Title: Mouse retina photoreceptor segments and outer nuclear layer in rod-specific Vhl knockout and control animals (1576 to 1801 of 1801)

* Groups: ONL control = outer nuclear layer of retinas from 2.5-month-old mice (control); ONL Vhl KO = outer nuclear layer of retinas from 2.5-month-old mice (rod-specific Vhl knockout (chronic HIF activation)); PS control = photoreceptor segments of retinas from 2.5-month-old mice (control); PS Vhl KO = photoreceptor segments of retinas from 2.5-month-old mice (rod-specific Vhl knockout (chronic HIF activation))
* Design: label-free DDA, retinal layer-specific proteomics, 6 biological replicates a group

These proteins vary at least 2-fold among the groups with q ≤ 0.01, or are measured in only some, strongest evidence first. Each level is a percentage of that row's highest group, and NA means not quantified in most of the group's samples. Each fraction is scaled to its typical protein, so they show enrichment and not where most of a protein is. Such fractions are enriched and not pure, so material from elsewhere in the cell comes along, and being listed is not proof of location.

Symbol	Name	ONL control	ONL Vhl KO	PS control	PS Vhl KO
Prdx4	Peroxiredoxin-4	39	28	74	100
Tjp2	Tight junction protein 2	79	100	46	52
Canx	Calnexin	100	85	48	58
Rwdd1	RWD domain-containing protein 1	73	100	30	33
Cpne3	Copine-3	100	96	47	48
Nptn	Neuroplastin	100	90	47	59
Galk1	Galactokinase	37	71	45	100
Csrp1	Cysteine and glycine-rich protein 1	91	100	45	64
Serbp1	SERPINE1 mRNA-binding protein 1	50	48	100	97
Upf2	Regulator of nonsense transcripts 2	61	38	100	93
Dr1	Protein Dr1	41	100	18	24
Wtap	Pre-mRNA-splicing regulator WTAP	50	100	NA	NA
Vcam1	Vascular cell adhesion protein 1	100	53	29	25
Eef1a1	Elongation factor 1-alpha 1	73	49	100	100
Lrit1	Leucine-rich repeat, immunoglobulin-like domain and transmembrane domain-containing protein 1	77	100	21	34
Nampt	Nicotinamide phosphoribosyltransferase	93	100	44	58
Xrn2	5'-3' exoribonuclease 2	89	100	54	39
Hmgcl	Hydroxymethylglutaryl-CoA lyase, mitochondrial	43	33	100	71
Cfap20	Cilia- and flagella-associated protein 20	44	61	97	100
Rbp1	Retinol-binding protein 1	47	43	91	100
Rbm4b	RNA-binding protein 4B	32	33	24	100
Ythdc1	YTH domain-containing protein 1	100	98	48	75
Arf5	ADP-ribosylation factor 5	44	58	86	100
Nr2c2	Nuclear receptor subfamily 2 group C member 2	90	100	39	55
Bod1l	Biorientation of chromosomes in cell division protein 1-like 1	33	100	NA	NA
Osbp	Oxysterol-binding protein 1	95	100	53	46
Gstt1	Glutathione S-transferase theta-1	50	100	32	29
Sh3bgrl	Adapter Sh3bgrl	47	100	38	34
Tbc1d15	TBC1 domain family member 15	53	49	86	100
Cyfip1	Cytoplasmic FMR1-interacting protein 1	23	19	100	56
Armc1	Armadillo repeat-containing protein 1	29	25	93	100
Edf1	Endothelial differentiation-related factor 1	45	100	26	29
Gnl3	Guanine nucleotide-binding protein-like 3	96	100	51	48
Rps4x	Small ribosomal subunit protein eS4	49	57	86	100
Vps16	Vacuolar protein sorting-associated protein 16 homolog	20	36	100	18
Rufy3	Protein RUFY3	48	62	100	95
Eif3j2	Eukaryotic translation initiation factor 3 subunit J-B	49	64	85	100
Rfc5	Replication factor C subunit 5	76	100	35	82
Arl8b	ADP-ribosylation factor-like protein 8B	34	47	100	78
Cnot10	CCR4-NOT transcription complex subunit 10	39	44	100	80
Washc2	WASH complex subunit 2	38	33	61	100
Ipo4	Importin-4	73	40	98	100
Gatd1	Glutamine amidotransferase-like class 1 domain-containing protein 1	100	66	46	43
Acaa2	3-ketoacyl-CoA thiolase, mitochondrial	100	72	52	48
Ybx3	Y-box-binding protein 3	53	49	98	100
Arfgef2	Brefeldin A-inhibited guanine nucleotide-exchange protein 2	100	88	44	43
Sort1	Sortilin	100	87	40	39
Rpl7	Large ribosomal subunit protein uL30	51	45	91	100
Pin1	Peptidyl-prolyl cis-trans isomerase NIMA-interacting 1	100	78	60	45
Ppef2	Serine/threonine-protein phosphatase with EF-hands 2	67	41	100	92
Eif3e	Eukaryotic translation initiation factor 3 subunit E	28	47	100	89
Tor1aip1	Torsin-1A-interacting protein 1	100	95	42	37
Hnrnpul1	Heterogeneous nuclear ribonucleoprotein U-like protein 1	100	100	60	50
Myo5a	Unconventional myosin-Va	52	50	100	100
Cpsf6	Cleavage and polyadenylation specificity factor subunit 6	49	54	92	100
Uchl3	Ubiquitin carboxyl-terminal hydrolase isozyme L3	62	32	89	100
Lars1	Leucine--tRNA ligase, cytoplasmic	65	50	100	97
Exosc3	Exosome complex component RRP40	45	100	59	40
Sec22a	Vesicle-trafficking protein SEC22a	27	71	90	100
Tp53rkb	EKC/KEOPS complex subunit Tp53rkb	100	49	47	32
Akt2	RAC-beta serine/threonine-protein kinase	100	67	44	41
Slc16a3	Monocarboxylate transporter 4	40	100	35	97
Surf6	Surfeit locus protein 6	96	100	45	42
Rpl28	Large ribosomal subunit protein eL28	47	49	100	87
Csnk1g3	Casein kinase I isoform gamma-3	80	36	100	64
Pdxp	Chronophin	77	100	40	74
Rab5c	Ras-related protein Rab-5C	40	50	100	82
Tm9sf3	Transmembrane 9 superfamily member 3	71	42	100	82
Gpr37	Prosaposin receptor GPR37	89	100	48	51
Tagln2	Transgelin-2	24	51	100	81
Elp3	Elongator complex protein 3	68	43	100	71
Taok3	Serine/threonine-protein kinase TAO3	62	48	95	100
Tpd52l2	Tumor protein D54	74	100	40	41
RTRAF	RNA transcription, translation and transport factor protein	42	100	38	22
Polr2a	DNA-directed RNA polymerase II subunit RPB1	93	100	60	48
Elovl4	Very long chain fatty acid elongase 4	83	100	47	61
Ncbp3	Nuclear cap-binding protein subunit 3	86	100	22	23
Ttc21b	Tetratricopeptide repeat protein 21B	30	59	100	74
Pgrmc2	Membrane-associated progesterone receptor component 2	78	100	50	50
Wipi1	WD repeat domain phosphoinositide-interacting protein 1	100	87	33	40
Hacd3	Very-long-chain (3R)-3-hydroxyacyl-CoA dehydratase 3	100	79	62	49
Hook1	Protein Hook homolog 1	33	43	100	94
Ppp1ca	Serine/threonine-protein phosphatase PP1-alpha catalytic subunit	100	100	54	48
Dhrs13	Dehydrogenase/reductase SDR family member 13	100	90	62	50
Pcyt1a	Choline-phosphate cytidylyltransferase A	100	100	49	51
Ccdc126	Coiled-coil domain-containing protein 126	100	75	47	49
Aldh1a7	Aldehyde dehydrogenase, cytosolic 1	100	91	28	32
Elp2	Elongator complex protein 2	77	100	48	39
Pde8b	High affinity cAMP-specific and IBMX-insensitive 3',5'-cyclic phosphodiesterase 8B	48	48	94	100
Dffb	DNA fragmentation factor subunit beta	100	94	47	54
Ina	Alpha-internexin	93	100	58	27
Parn	Poly(A)-specific ribonuclease PARN	100	87	44	57
Q3TQI7	Splicing factor C9orf78 homolog	100	92	44	46
Arxes2	Adipocyte-related X-chromosome expressed sequence 2	74	100	43	46
Thy1	Thy-1 membrane glycoprotein	87	100	32	62
Pdia5	Protein disulfide-isomerase A5	66	36	100	75
Crkl	Crk-like protein	100	80	41	32
Pgap1	GPI inositol-deacylase	38	23	100	58
Abcf3	ATP-binding cassette sub-family F member 3	57	47	93	100
Eml4	Echinoderm microtubule-associated protein-like 4	72	44	100	97
Plec	Plectin	63	26	100	97
Anxa1	Annexin A1	65	100	37	32
Emc4	ER membrane protein complex subunit 4	47	65	94	100
Srek1	Splicing regulatory glutamine/lysine-rich protein 1	100	42	NA	53
Agfg1	Arf-GAP domain and FG repeat-containing protein 1	87	100	44	58
Pex14	Peroxisomal membrane protein PEX14	43	72	90	100
Ass1	Argininosuccinate synthase	50	50	100	100
Napa	Alpha-soluble NSF attachment protein	27	47	100	59
Copz1	Coatomer subunit zeta-1	30	65	100	97
Ogt	UDP-N-acetylglucosamine--peptide N-acetylglucosaminyltransferase 110 kDa subunit	92	100	49	40
Pcna	Proliferating cell nuclear antigen	100	76	50	52
Cyrib	CYFIP-related Rac1 interactor B	100	85	33	38
Aars2	Alanine--tRNA ligase, mitochondrial	NA	29	63	100
Epn1	Epsin-1	30	100	49	58
Txndc12	Thioredoxin domain-containing protein 12	34	25	100	72
Tmem67	Meckelin	63	43	100	86
Guk1	Guanylate kinase	44	61	100	85
Llgl2	LLGL scribble cell polarity complex component 2	100	80	49	50
Rpl37a	Large ribosomal subunit protein eL43	49	54	90	100
Fam20b	Glycosaminoglycan xylosylkinase	49	100	45	36
Atp1b1	Sodium/potassium-transporting ATPase subunit beta-1	25	36	94	100
Stn1	CST complex subunit STN1	81	100	39	40
Mtx1	Metaxin-1	27	NA	100	50
Golim4	Golgi integral membrane protein 4	100	39	26	51
Vps18	Vacuolar protein sorting-associated protein 18 homolog	50	33	99	100
Rpl36a	Large ribosomal subunit protein eL42	50	47	95	100
Jmjd6	Bifunctional arginine demethylase and lysyl-hydroxylase JMJD6	36	64	73	100
Stoml2	Stomatin-like protein 2, mitochondrial	56	47	100	89
Tprkb	EKC/KEOPS complex subunit Tprkb	100	97	52	37
Ilvbl	2-hydroxyacyl-CoA lyase 2	100	87	55	36
Asph	Aspartyl/asparaginyl beta-hydroxylase	69	100	NA	39
Ppp3r1	Calcineurin subunit B type 1	63	46	100	85
Safb2	Scaffold attachment factor B2	97	100	52	50
Ccdc127	Coiled-coil domain-containing protein 127	28	65	100	81
Flot2	Flotillin-2	100	66	30	NA
Mthfs	5-formyltetrahydrofolate cyclo-ligase	44	30	100	100
Lrrc57	Leucine-rich repeat-containing protein 57	46	54	100	73
Vcl	Vinculin	67	100	47	47
Stau1	Double-stranded RNA-binding protein Staufen homolog 1	NA	43	46	100
Znf516	Zinc finger protein 516	32	100	NA	NA
Fsd1l	FSD1-like protein	50	58	100	97
Mapre1	Microtubule-associated protein RP/EB family member 1	99	100	40	79
Cep41	Centrosomal protein of 41 kDa	NA	42	100	57
Mks1	Tectonic-like complex member MKS1	51	48	91	100
Sar1a	Small COPII coat GTPase SAR1A	49	55	98	100
Rps26	Small ribosomal subunit protein eS26	44	60	100	92
Mesd	LRP chaperone MESD	100	80	47	53
Sbno1	Protein strawberry notch homolog 1	89	100	47	61
Crb2	Protein crumbs homolog 2	59	50	77	100
Zmym2	Zinc finger MYM-type protein 2	53	100	39	40
Grb2	Growth factor receptor-bound protein 2	90	100	45	33
Bcl2l13	Bcl-2-like protein 13	43	76	97	100
Nap1l1	Nucleosome assembly protein 1-like 1	68	48	100	81
Kif3b	Kinesin-like protein KIF3B	47	59	96	100
Dhrs4	Dehydrogenase/reductase SDR family member 4	62	46	100	94
Tubgcp3	Gamma-tubulin complex component 3	33	56	100	63
Nelfb	Negative elongation factor B	42	100	NA	NA
Dyrk1a	Dual specificity tyrosine-phosphorylation-regulated kinase 1A	46	NA	82	100
Exosc9	Exosome complex component RRP45	100	97	NA	45
Srm	Spermidine synthase	100	84	35	30
Gstp1	Glutathione S-transferase P 1	46	58	100	75
Tlk2	Serine/threonine-protein kinase tousled-like 2	89	100	49	62
Spcs2	Signal peptidase complex subunit 2	55	100	36	33
Arih2	E3 ubiquitin-protein ligase ARIH2	100	92	61	38
Nras	GTPase NRas	43	53	100	82
Pfdn2	Prefoldin subunit 2	38	82	100	91
Mepce	7SK snRNA methylphosphate capping enzyme	90	100	58	43
Fam234a	Protein FAM234A	100	97	46	58
Rbm42	RNA-binding protein 42	84	100	49	55
Maneal	Glycoprotein endo-alpha-1,2-mannosidase-like protein	100	95	44	71
Extl2	Exostosin-like 2	100	82	45	67
Sp2	Transcription factor Sp2	86	100	39	40
Gga1	ADP-ribosylation factor-binding protein GGA1	62	48	78	100
Wdr26	WD repeat-containing protein 26	100	86	42	51
Dbr1	Lariat debranching enzyme	39	43	100	53
Gla	Alpha-galactosidase A	100	84	39	37
Rpl4	Large ribosomal subunit protein uL4	66	47	100	91
Rnh1	Ribonuclease inhibitor	76	100	56	48
Nucb1	Nucleobindin-1	42	45	78	100
Pdxdc1	Pyridoxal-dependent decarboxylase domain-containing protein 1	100	78	49	69
Lzic	Protein LZIC	64	48	97	100
Wwc2	Protein WWC2	34	NA	79	100
Mylk	Myosin light chain kinase, smooth muscle	70	44	95	100
Ap3m2	AP-3 complex subunit mu-2	72	49	100	86
Dcaf1	DDB1- and CUL4-associated factor 1	74	100	47	44
Appl2	DCC-interacting protein 13-beta	89	100	52	42
Mcts1	Malignant T-cell-amplified sequence 1	39	99	100	79
Slco4a1	Solute carrier organic anion transporter family member 4A1	92	100	47	51
M6pr	Cation-dependent mannose-6-phosphate receptor	100	56	38	51
Faah	Fatty-acid amide hydrolase 1	100	67	75	39
Dnajc2	DnaJ homolog subfamily C member 2	45	41	100	100
Hdac6	Protein deacetylase HDAC6	45	39	100	48
Prorsd1	Prolyl-tRNA synthetase associated domain-containing protein 1	65	100	56	40
Aldh1a1	Aldehyde dehydrogenase 1A1	100	97	41	40
Wdr19	WD repeat-containing protein 19	74	47	100	87
Mrpl4	Large ribosomal subunit protein uL4m	41	NA	100	40
Znf326	DBIRD complex subunit ZNF326	100	41	NA	NA
Tbl2	Transducin beta-like protein 2	61	94	46	100
Nemf	Ribosome quality control complex subunit NEMF	51	49	93	100
Prkab1	5'-AMP-activated protein kinase subunit beta-1	79	42	100	65
Flad1	FAD synthase	50	40	100	86
Arid4b	AT-rich interactive domain-containing protein 4B	100	42	NA	NA
Ptbp3	Polypyrimidine tract-binding protein 3	90	100	45	48
Clcn3	H(+)/Cl(-) exchange transporter 3	87	100	48	65
Rwdd4	RWD domain-containing protein 4	68	45	100	85
Slk	STE20-like serine/threonine-protein kinase	42	49	82	100
Vta1	Vacuolar protein sorting-associated protein VTA1 homolog	43	76	100	88
Gsta4	Glutathione S-transferase A4	51	100	41	44
Ccs	Copper chaperone for superoxide dismutase	41	91	100	84
Myo18a	Unconventional myosin-XVIIIa	61	47	96	100
Comt	Catechol O-methyltransferase	54	100	42	56
Uqcrh	Cytochrome b-c1 complex subunit 6, mitochondrial	NA	NA	100	43
Nup214	Nuclear pore complex protein Nup214	100	93	47	63
Iah1	Isoamyl acetate-hydrolyzing esterase 1 homolog	47	61	100	95
Coasy	Bifunctional coenzyme A synthase	59	47	100	69
Gtf3c1	General transcription factor 3C polypeptide 1	100	95	54	50
Rd3	Protein RD3	44	100	64	56
Prdx6	Peroxiredoxin-6	55	100	52	45
Prrc2a	Protein PRRC2A	46	64	80	100
Smc5	Structural maintenance of chromosomes protein 5	68	47	100	88
Cdk13	Cyclin-dependent kinase 13	47	100	NA	NA
Taok1	Serine/threonine-protein kinase TAO1	59	50	100	82
Epm2aip1	EPM2A-interacting protein 1	100	89	80	47
Egln1	Egl nine homolog 1	47	49	48	100
Mmab	Corrinoid adenosyltransferase MMAB	61	100	55	48
Tomm6	Mitochondrial import receptor subunit TOM6 homolog	49	62	100	90